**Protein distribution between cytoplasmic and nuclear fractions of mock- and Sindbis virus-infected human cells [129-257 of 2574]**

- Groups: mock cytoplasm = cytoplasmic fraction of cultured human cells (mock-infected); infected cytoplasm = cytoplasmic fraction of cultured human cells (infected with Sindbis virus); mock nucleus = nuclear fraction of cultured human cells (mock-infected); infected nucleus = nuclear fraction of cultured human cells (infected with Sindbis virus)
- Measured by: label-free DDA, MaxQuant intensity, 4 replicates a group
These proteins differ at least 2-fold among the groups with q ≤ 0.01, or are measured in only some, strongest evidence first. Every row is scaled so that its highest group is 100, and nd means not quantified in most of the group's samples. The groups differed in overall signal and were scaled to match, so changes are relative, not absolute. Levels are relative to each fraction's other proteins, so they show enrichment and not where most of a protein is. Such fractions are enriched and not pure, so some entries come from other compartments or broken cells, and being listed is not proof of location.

| Gene name | Protein name | mock cytoplasm | infected cytoplasm | mock nucleus | infected nucleus |
| --- | --- | --- | --- | --- | --- |
| RRP8 | Ribosomal RNA-processing protein 8 | <1 | 2 | 100 | 92 |
| DDX23 | Probable ATP-dependent RNA helicase DDX23 | 1 | 2 | 84 | 100 |
| HNRNPR | Heterogeneous nuclear ribonucleoprotein R | 1 | 3 | 100 | 85 |
| PPP1R10 | Serine/threonine-protein phosphatase 1 regulatory subunit 10 | <1 | 2 | 100 | 82 |
| DIDO1 | Death-inducer obliterator 1 | <1 | <1 | 77 | 100 |
| ANXA2/ANXA2P2 | Annexin A2 | 2 | 6 | 100 | 58 |
| CCAR1 | Cell division cycle and apoptosis regulator protein 1 | 1 | 2 | 100 | 100 |
| SNRNP70 | U1 small nuclear ribonucleoprotein 70 kDa | 2 | 3 | 100 | 94 |
| PLEC | Plectin | 1 | 1 | 69 | 100 |
| THOC2 | THO complex subunit 2 | 2 | 1 | 58 | 100 |
| PSIP1 | PC4 and SFRS1-interacting protein | 3 | 2 | 82 | 100 |
| FBL | rRNA 2'-O-methyltransferase fibrillarin | 2 | 2 | 66 | 100 |
| UHRF1 | E3 ubiquitin-protein ligase UHRF1 | 4 | <1 | 100 | 43 |
| PLRG1 | Pleiotropic regulator 1 | 1 | 4 | 100 | 82 |
| ACIN1 | Apoptotic chromatin condensation inducer in the nucleus | 2 | 2 | 91 | 100 |
| PPHLN1 | Periphilin-1 | <1 | <1 | 100 | 67 |
| HNRNPH1 | Heterogeneous nuclear ribonucleoprotein H | 2 | 5 | 97 | 100 |
| DCAF13 | DDB1- and CUL4-associated factor 13 | 1 | 1 | 100 | 59 |
| DDX47 | Probable ATP-dependent RNA helicase DDX47 | <1 | 1 | 100 | 55 |
| PAK1IP1 | p21-activated protein kinase-interacting protein 1 | nd | <1 | 100 | 87 |
| THOC5 | THO complex subunit 5 | 2 | <1 | 79 | 100 |
| RBM28 | RNA-binding protein 28 | <1 | 3 | 100 | 64 |
| CCDC86 | Coiled-coil domain-containing protein 86 | 1 | <1 | 65 | 100 |
| DDX5 | Probable ATP-dependent RNA helicase DDX5 | 3 | 4 | 84 | 100 |
| NHP2 | H/ACA ribonucleoprotein complex subunit 2 | 2 | <1 | 84 | 100 |
| BMS1 | Ribosome biogenesis protein BMS1 homolog | <1 | 2 | 100 | 69 |
| PDS5B | Sister chromatid cohesion protein PDS5 homolog B | 2 | 2 | 82 | 100 |
| HEATR1 | HEAT repeat-containing protein 1 | <1 | <1 | 93 | 100 |
| BPTF | Nucleosome-remodeling factor subunit BPTF | 3 | 2 | 80 | 100 |
| PRP4K | Serine/threonine-protein kinase PRP4 homolog | <1 | <1 | 100 | 90 |
| BAZ1A | Bromodomain adjacent to zinc finger domain protein 1A | <1 | <1 | 83 | 100 |
| ILF2 | Interleukin enhancer-binding factor 2 | 3 | 5 | 95 | 100 |
| BOP1 | Ribosome biogenesis protein BOP1 | <1 | 4 | 100 | 67 |
| SRSF6 | Serine/arginine-rich splicing factor 6 | 2 | 3 | 63 | 100 |
| ERH | Enhancer of rudimentary homolog | 1 | <1 | 80 | 100 |
| PRPF6 | Pre-mRNA-processing factor 6 | 2 | 2 | 95 | 100 |
| GTF3C1 | General transcription factor 3C polypeptide 1 | 4 | <1 | 91 | 100 |
| SNRPD2 | Small nuclear ribonucleoprotein Sm D2 | 2 | 4 | 100 | 98 |
| THOC1 | THO complex subunit 1 | <1 | <1 | 57 | 100 |
| MDN1 | Midasin | 2 | 2 | 69 | 100 |
| NUP98 | Nuclear pore complex protein Nup98-Nup96 | <1 | nd | 55 | 100 |
| FBLL1 | RNA 2'-O-methyltransferase FBLL1 | 2 | 2 | 75 | 100 |
| INA | Alpha-internexin | <1 | <1 | 86 | 100 |
| SLTM | SAFB-like transcription modulator | <1 | <1 | 85 | 100 |
| SNRNP200 | U5 small nuclear ribonucleoprotein 200 kDa helicase | 3 | 4 | 100 | 87 |
| GNL2 | Nucleolar GTP-binding protein 2 | 1 | 2 | 100 | 78 |
| RCL1 | RNA 3'-terminal phosphate cyclase-like protein | <1 | 2 | 100 | 80 |
| DDX24 | ATP-dependent RNA helicase DDX24 | 1 | 1 | 100 | 47 |
| ZNF638 | Zinc finger protein 638 | <1 | nd | 89 | 100 |
| SPEN | Msx2-interacting protein | 2 | <1 | 94 | 100 |
| AHNAK | Neuroblast differentiation-associated protein AHNAK | 2 | <1 | 100 | 95 |
| GNL3L | Guanine nucleotide-binding protein-like 3-like protein | 4 | <1 | 100 | 54 |
| RRP9 | U3 small nucleolar RNA-interacting protein 2 | nd | <1 | 54 | 100 |
| NOP10 | H/ACA ribonucleoprotein complex subunit 3 | 1 | <1 | 83 | 100 |
| SNRPA | U1 small nuclear ribonucleoprotein A | 2 | 4 | 88 | 100 |
| KRT19 | Keratin, type I cytoskeletal 19 | 4 | 3 | 89 | 100 |
| HNRNPA0 | Heterogeneous nuclear ribonucleoprotein A0 | 1 | 4 | 94 | 100 |
| NBN | Nibrin | <1 | nd | 100 | 94 |
| RBM34 | RNA-binding protein 34 | nd | <1 | 100 | 63 |
| PNN | Pinin | 2 | 4 | 100 | 83 |
| TRA2A | Transformer-2 protein homolog alpha | <1 | <1 | 65 | 100 |
| SUGP2 | SURP and G-patch domain-containing protein 2 | <1 | <1 | 100 | 46 |
| U2SURP | U2 snRNP-associated SURP motif-containing protein | 3 | 3 | 84 | 100 |
| AATF | Protein AATF | <1 | nd | 100 | 93 |
| NUP214 | Nuclear pore complex protein Nup214 | 3 | 1 | 58 | 100 |
| CPSF2 | Cleavage and polyadenylation specificity factor subunit 2 | 5 | 1 | 100 | 75 |
| TAF15 | TATA-binding protein-associated factor 2N | 2 | 3 | 95 | 100 |
| H1-10 | Histone H1.10 | 3 | 3 | 91 | 100 |
| DDX10 | Probable ATP-dependent RNA helicase DDX10 | nd | <1 | 100 | 60 |
| ZC3H11A | Zinc finger CCCH domain-containing protein 11A | 2 | 1 | 98 | 100 |
| SMARCA4 | SWI/SNF-related matrix-associated actin-dependent regulator of chromatin subfamily A member 4 | 3 | 3 | 100 | 99 |
| RBM15 | RNA-binding protein 15 | <1 | <1 | 88 | 100 |
| HNRNPH2 | Heterogeneous nuclear ribonucleoprotein H2 | 2 | 3 | 100 | 96 |
| WTAP | Pre-mRNA-splicing regulator WTAP | 2 | 1 | 94 | 100 |
| SPOUT1 | 28S rRNA (uridine-N(3))-methyltransferase | <1 | <1 | 100 | 35 |
| EED | Polycomb protein EED | <1 | <1 | 94 | 100 |
| PRPF19 | Pre-mRNA-processing factor 19 | 3 | 6 | 100 | 77 |
| RRP1 | Ribosomal RNA processing protein 1 homolog A | <1 | <1 | 100 | 79 |
| WDR36 | WD repeat-containing protein 36 | <1 | <1 | 100 | 76 |
| NKRF | NF-kappa-B-repressing factor | <1 | <1 | 90 | 100 |
| DDX17 | Probable ATP-dependent RNA helicase DDX17 | 3 | 5 | 90 | 100 |
| HNRNPAB | Heterogeneous nuclear ribonucleoprotein A/B | 3 | 6 | 100 | 99 |
| GNAS | Guanine nucleotide-binding protein G(s) subunit alpha isoforms short | 4 | 2 | 99 | 100 |
| NONO | Non-POU domain-containing octamer-binding protein | 3 | 3 | 86 | 100 |
| FIP1L1 | Pre-mRNA 3'-end-processing factor FIP1 | 1 | 7 | 100 | 92 |
| NUP153 | Nuclear pore complex protein Nup153 | 6 | 2 | 86 | 100 |
| TPX2 | Targeting protein for Xklp2 | <1 | <1 | 100 | 37 |
| BAZ2A | Bromodomain adjacent to zinc finger domain protein 2A | <1 | 1 | 100 | 71 |
| MFAP1 | Microfibrillar-associated protein 1 | 1 | 2 | 100 | 76 |
| CHTOP | Chromatin target of PRMT1 protein | 1 | 2 | 100 | 81 |
| ADD3 | Gamma-adducin | 3 | 1 | 100 | 84 |
| WIZ | Protein Wiz | <1 | nd | 85 | 100 |
| FLOT1 | Flotillin-1 | 3 | 2 | 81 | 100 |
| NAT10 | RNA cytidine acetyltransferase | <1 | <1 | 77 | 100 |
| CPNE3 | Copine-3 | 2 | 3 | 53 | 100 |
| FUS | RNA-binding protein FUS | 3 | 6 | 93 | 100 |
| NOL8 | Nucleolar protein 8 | <1 | nd | 94 | 100 |
| NSD2 | Histone-lysine N-methyltransferase NSD2 | 2 | 1 | 100 | 55 |
| RBM12B | RNA-binding protein 12B | <1 | nd | 84 | 100 |
| EHMT2 | Histone-lysine N-methyltransferase EHMT2 | 2 | 2 | 95 | 100 |
| NOP14 | Nucleolar protein 14 | 2 | <1 | 100 | 59 |
| RRP7A | Ribosomal RNA-processing protein 7 homolog A | <1 | nd | 100 | 54 |
| PES1 | Pescadillo homolog | 3 | 7 | 100 | 65 |
| ADNP | Activity-dependent neuroprotector homeobox protein | <1 | <1 | 100 | 91 |
| AQR | RNA helicase aquarius | <1 | 2 | 100 | 21 |
| DSG2 | Desmoglein-2 | <1 | nd | 100 | 96 |
| NUP93 | Nuclear pore complex protein Nup93 | 4 | 3 | 56 | 100 |
| THOC6 | THO complex subunit 6 | 2 | <1 | 100 | 96 |
| PHIP | PH-interacting protein | <1 | nd | 100 | 92 |
| WDR12 | Ribosome biogenesis protein WDR12 | 3 | 6 | 100 | 70 |
| NOL9 | Polynucleotide 5'-hydroxyl-kinase NOL9 | 1 | 2 | 100 | 73 |
| MPHOSPH10 | U3 small nucleolar ribonucleoprotein protein MPP10 | <1 | 2 | 100 | 72 |
| ILF3 | Interleukin enhancer-binding factor 3 | 3 | 6 | 98 | 100 |
| PHF14 | PHD finger protein 14 | <1 | 1 | 100 | 87 |
| NOC4L | Nucleolar complex protein 4 homolog | 3 | 3 | 100 | 55 |
| RRS1 | Ribosome biogenesis regulatory protein homolog | <1 | 1 | 80 | 100 |
| CEBPZ | CCAAT/enhancer-binding protein zeta | <1 | nd | 90 | 100 |
| TCF20 | Transcription factor 20 | <1 | nd | 93 | 100 |
| ZFR | Zinc finger RNA-binding protein | <1 | 6 | 100 | 53 |
| TEX10 | Testis-expressed protein 10 | 1 | <1 | 79 | 100 |
| CCDC137 | Coiled-coil domain-containing protein 137 | 1 | <1 | 100 | 44 |
| RCC1 | Regulator of chromosome condensation | 4 | 4 | 57 | 100 |
| RNPS1 | RNA-binding protein with serine-rich domain 1 | 4 | 5 | 96 | 100 |
| CKAP2 | Cytoskeleton-associated protein 2 | 6 | 2 | 100 | 91 |
| BRD3 | Bromodomain-containing protein 3 | <1 | nd | 100 | 81 |
| GNL3 | Guanine nucleotide-binding protein-like 3 | 3 | 3 | 100 | 93 |
| ZC3H14 | Zinc finger CCCH domain-containing protein 14 | 3 | 4 | 100 | 89 |
| NOP53 | Ribosome biogenesis protein NOP53 | nd | <1 | 100 | 47 |
| SUN1 | SUN domain-containing protein 1 | <1 | 1 | 100 | 91 |